Title: Plasma lipids of female mice with EAE on chow, high-fiber or lauric acid-rich diets, treated with dimethyl fumarate or vehicle [1-207 of 415]

Female mice were fed normal chow, a high-fiber diet or a lauric acid-rich (30% fat) diet for two weeks. Experimental autoimmune encephalomyelitis, a mouse model of multiple sclerosis, was then induced by immunization with MOG35-55 peptide in complete Freund's adjuvant plus pertussis toxin. The mice received dimethyl fumarate (50 mg/kg) or vehicle by gavage every 12 hours until day 28, and plasma was collected 20 minutes after the final dose. Dimethyl fumarate is a prodrug of monomethyl fumarate, which activates the receptor HCA2 on neutrophils and the Nrf2 antioxidant pathway.

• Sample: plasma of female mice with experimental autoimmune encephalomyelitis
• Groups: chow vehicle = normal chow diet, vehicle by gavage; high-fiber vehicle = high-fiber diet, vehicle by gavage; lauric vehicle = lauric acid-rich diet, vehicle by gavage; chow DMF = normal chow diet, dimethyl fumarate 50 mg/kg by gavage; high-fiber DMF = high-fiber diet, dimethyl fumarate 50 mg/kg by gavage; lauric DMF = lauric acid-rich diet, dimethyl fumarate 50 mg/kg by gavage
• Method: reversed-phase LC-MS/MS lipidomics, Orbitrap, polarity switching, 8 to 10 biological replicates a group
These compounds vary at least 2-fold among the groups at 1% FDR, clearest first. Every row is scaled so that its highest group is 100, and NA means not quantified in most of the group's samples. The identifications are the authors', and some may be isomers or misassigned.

Metabolite	chow vehicle	high-fiber vehicle	lauric vehicle	chow DMF	high-fiber DMF	lauric DMF
TG 36:0	<1	<1	100	<1	<1	76
TG 38:0	<1	<1	100	<1	<1	71
LPC 12:0	<1	<1	100	<1	<1	80
TG 34:0	<1	<1	100	<1	<1	82
PC 26:0	<1	<1	100	<1	<1	72
PC 12:0_12:0	<1	<1	100	<1	<1	67
TG 62:14	100	3	<1	66	6	<1
TG 40:0	<1	<1	100	<1	<1	90
TG 42:0	<1	<1	100	<1	<1	87
TG 58:12	100	1	<1	81	1	<1
PC 28:0	<1	1	100	<1	1	76
TG 39:0	<1	<1	100	<1	<1	72
PC 28:1	<1	<1	100	<1	<1	65
PE 30:0	<1	1	100	<1	<1	77
TG 46:6	<1	<1	100	<1	<1	87
TG 64:14	100	4	<1	82	6	<1
PC 32:4	<1	4	100	<1	4	63
SM 30:1;O2	<1	4	89	<1	4	100
TG 32:0	<1	<1	100	<1	<1	72
SM 30:2;O2	<1	4	75	<1	4	100
TG 62:13	100	19	<1	80	19	<1
TG 64:13	100	35	<1	95	32	<1
TG 48:6	<1	<1	100	<1	<1	98
TG 37:0	<1	<1	100	<1	<1	68
TG 44:0	<1	1	100	<1	1	90
SM 30:0;O2	<1	3	99	<1	3	100
TG 58:10	60	89	<1	58	100	<1
PC 30:2	<1	8	100	<1	7	60
HexCer 18:0;O3/14:0;O	<1	2	100	<1	1	91
TG 38:1	<1	<1	100	<1	<1	76
TG 44:1	<1	1	100	<1	1	79
TG 64:16	100	<1	5	84	<1	3
PC 27:0	<1	1	100	<1	1	65
SM 28:1;O2	1	6	100	<1	5	77
PI 16:0_20:3	2	<1	90	2	2	100
PI 12:0_16:0	1	<1	100	1	1	60
SM 29:1;O2	1	7	84	1	7	100
TG 35:0	1	1	100	1	1	70
PC 30:1	1	3	100	2	3	87
PI 18:0_20:3	3	1	80	2	2	100
SM 28:0;O2	1	1	100	1	2	80
PI 16:0_14:1	1	2	100	2	2	63
PI 18:0_20:2	2	1	100	2	2	87
TG 42:1	<1	2	100	<1	3	64
HexCer 18:0;O3/12:0;O	2	2	100	2	2	74
HexCer 18:1;O2/14:0	2	6	100	2	7	85
PC 26:1	2	2	100	2	2	78
TG O-46:0	2	2	100	2	2	46
PC 29:1	2	2	100	2	2	44
TG 41:1	<1	<1	100	<1	<1	78
LNAPE 22:2	2	5	100	3	5	77
PC 22:0	2	2	100	2	2	79
Cer 18:0;O3/14:0;O	2	2	100	3	2	94
TG 42:2	<1	5	100	<1	3	65
TG 46:0	2	3	100	2	3	91
PC O-28:0	3	4	100	3	4	83
TG 43:0	3	2	100	2	2	52
TG 46:1	<1	3	100	<1	3	81
PI 14:0_16:0	3	5	100	3	5	60
PI 14:0_20:4	3	7	100	3	8	95
PI 32:1	5	3	100	5	3	88
TG 40:2	<1	7	100	<1	8	74
TG 18:2_18:3_18:3	72	7	<1	100	19	<1
CE 14:0	3	3	100	3	3	91
SM 32:0;O2	3	9	93	3	9	100
PC 29:0	3	5	100	3	5	76
TG 46:5	<1	4	100	<1	3	75
SE 28:1/22:6	87	15	3	100	18	3
Cer 18:1;O2/14:0	4	4	100	4	4	95
SM 31:1;O2	4	14	80	5	14	100
PC 28:2	2	4	100	2	3	56
PC 16:0_20:3	4	6	100	5	6	78
SE 28:1/20:4	77	49	4	100	50	8
CAR 12:0	4	3	100	2	2	57
PC 30:0	4	8	100	4	8	75
PC O-26:0	4	4	100	4	5	74
PC 34:6	3	5	100	3	4	99
PI 18:0_22:5	4	23	70	5	27	100
PI 18:1_20:3	3	2	81	3	4	100
PE 14:0_20:4	4	5	100	4	5	99
PG 14:0_16:0	5	6	100	5	6	96
TG O-48:1	3	4	100	4	3	62
LNAPE 32:0	5	10	100	5	10	80
SM 32:1;O2	5	18	82	7	17	100
PS 38:6	6	4	100	7	3	85
PC 20:4_22:5	6	74	88	6	83	100
SM 32:2;O2	6	14	71	7	15	100
LNAPE 28:0	3	3	100	3	3	70
LPC 14:0	6	9	100	7	10	98
PC 20:0_20:3	5	6	100	6	6	76
TG 41:0	3	2	100	2	2	90
PI 14:0_18:2	5	11	100	4	9	74
PC O-36:6	6	4	44	5	8	100
PC 20:2_22:5	5	84	42	6	100	37
PC 34:4	7	24	100	8	26	94
TG 64:12	82	91	7	100	72	4
PI 34:1	10	7	100	10	7	93
PC 32:1	7	7	100	8	8	80
LPC 14:1	5	8	100	7	7	81
TG 48:1	3	4	100	4	4	76
PC 40:5	8	91	88	8	100	94
PE 32:1	5	4	100	5	5	95
CE 24:3	5	14	90	6	11	100
TG 40:3	2	4	100	2	2	66
LPC 10:0	4	4	100	5	4	61
PC 32:2	8	19	100	10	19	66
TG O-56:4	73	65	6	100	47	4
LPI 20:3	5	4	84	5	5	100
LNAPE 42:5	8	76	67	8	100	69
TG O-48:0	5	5	100	5	4	47
TG 44:2	<1	12	100	<1	14	51
PC 18:0_22:3	10	13	100	11	15	89
PC O-30:0	12	15	92	10	16	100
PE 32:2	7	7	100	6	7	63
PE 40:5	6	71	59	7	100	59
PE 16:0_22:5	9	74	58	10	100	66
PC 18:0_18:1	12	17	100	13	16	88
TG 56:9	97	46	3	100	61	2
PC 32:3	6	12	100	5	13	49
TG 56:10	100	13	3	89	14	2
PE 16:1_18:1	10	6	100	10	8	100
PC 22:5_22:6	6	22	75	7	34	100
PC 31:1	9	7	100	10	8	82
PC 18:1_22:5	11	75	93	13	100	97
PC 38:1	13	13	100	14	16	77
LNAPE 16:1/N-18:0	12	10	100	12	11	99
CE 20:5	100	6	47	77	8	78
TG 64:11	39	99	8	43	100	6
LNAPE 34:2	12	19	100	11	19	79
PC 16:0_22:5	14	84	57	15	100	73
PE 30:1	8	10	100	8	10	59
TG 45:1	5	5	100	4	7	69
TG 62:10	33	100	11	43	86	6
TG 62:11	65	94	10	83	100	5
TG 60:10	63	96	11	76	100	9
CE 24:4	29	100	7	29	84	9
TG O-22:1_18:1_18:2	76	67	9	100	53	8
LPC 22:3	8	12	100	8	13	87
TG 44:3	4	7	100	5	3	75
TG 47:5	8	7	100	9	6	65
PC O-16:1_22:5	12	100	24	11	100	32
PE O-18:3_18:2	100	39	7	94	47	7
PC 16:0_22:4	9	44	100	13	56	96
TG 43:1	4	4	100	3	3	69
PC 38:2	12	15	100	11	16	78
TG 47:1	8	7	100	8	6	68
PC O-34:4	10	41	76	12	37	100
CE 24:5	100	66	10	71	53	15
PC 41:5	10	77	38	12	100	36
PG 14:0_18:1	10	17	100	12	20	63
PE O-16:1_20:3	9	9	100	11	9	85
Cer 18:0;O3/22:1	16	15	100	16	15	98
TG 46:3	4	51	100	3	44	88
PC 44:12	41	7	72	47	14	100
SL 17:0;O/16:1;O	60	4	73	52	7	100
PC 19:1_20:4	13	81	26	16	100	32
PC O-18:2_20:4	48	100	12	42	98	13
LNAPE 18:1/N-20:0	16	19	93	15	20	100
Cer 18:0;O3/23:0;O	31	17	94	27	16	100
ST 28:2;O;S	45	99	13	57	100	18
PI 18:1_18:1	13	13	96	13	17	100
PC O-18:1_22:5	15	100	71	11	91	86
PI 18:0_18:1	12	13	100	14	14	88
SE 28:2/20:4	41	79	9	38	100	11
LNAPE 20:1/N-20:0	15	13	100	12	14	67
TG 41:2	6	14	100	7	12	89
PC O-44:8	100	47	10	71	51	11
PC O-18:0_20:3	19	14	100	16	15	87
PC 33:1	31	19	100	33	20	100
PC O-16:0_20:3	12	15	100	12	16	99
HexCer 18:0;O3/23:0	32	19	100	26	17	94
PC 37:1	16	16	100	18	19	79
PC 35:1	26	23	95	28	26	100
Cer 18:0;O2/23:0	17	11	100	22	10	59
Cer 18:0;O3/24:1;O	31	20	100	22	17	86
HexCer 18:1;O2/22:1	17	16	100	18	16	95
LPC 20:3/0:0	21	15	100	22	17	98
PE O-19:0_18:2	100	61	21	89	70	20
TG 64:10	25	100	16	29	85	10
PC 18:1_18:1	14	20	100	17	19	87
PI 18:2_18:2	62	80	13	63	100	15
LPE 22:5	14	79	81	13	100	94
HexCer 18:0;O3/16:0	32	24	97	27	18	100
TG 57:8	98	35	12	100	36	11
PG 18:1_18:1	9	22	82	9	22	100
ST 28:1;O;S	80	49	15	100	47	22
LPI 18:1	11	13	100	12	15	83
PG 20:4_22:5	13	85	46	10	100	69
PC 39:1	21	11	100	20	20	81
Cer 18:0;O3/16:0;O	29	27	100	24	20	95
CAR 14:0	23	14	100	12	13	89
PC O-42:8	100	51	13	90	59	16
PC 20:4_24:4	31	92	13	31	100	26
TG 12:0_16:0_22:6	6	12	100	6	11	75
NAPE 22:5_18:0	13	83	51	12	100	68
TG 18:2_18:2_23:0	51	64	7	100	45	4
Cer 18:0;O3/24:0;O	33	27	100	23	22	87
PC 38:3	29	30	99	30	32	100
PC O-40:9	100	42	16	99	57	15
PC 39:3	29	18	100	35	24	94
SM 32:1;O3	22	31	94	24	35	100
PC O-32:2	20	71	90	20	63	100
TG 52:6	100	68	13	84	65	10
PC 34:5	13	32	100	15	25	70
TG 50:2	34	21	100	31	19	74
LPC 17:1	31	16	97	29	21	100
PC 42:2	23	30	100	26	31	83

Saturated triglycerides and phospholipids with short total chain lengths, such as TG 36:0, TG 34:0, LPC 12:0 and PC 12:0_12:0, are high in both lauric acid-diet groups and near zero on the other diets, which fits dietary lauric acid (12:0) being built into plasma lipids. Highly polyunsaturated triglycerides such as TG 62:14, TG 58:12 and TG 64:14 are instead highest on normal chow and low or near zero on the two defined diets, probably because the diets differ in long-chain polyunsaturated fat. Within each diet, the profiles of dimethyl fumarate-treated and vehicle-treated mice are broadly similar for these lipids.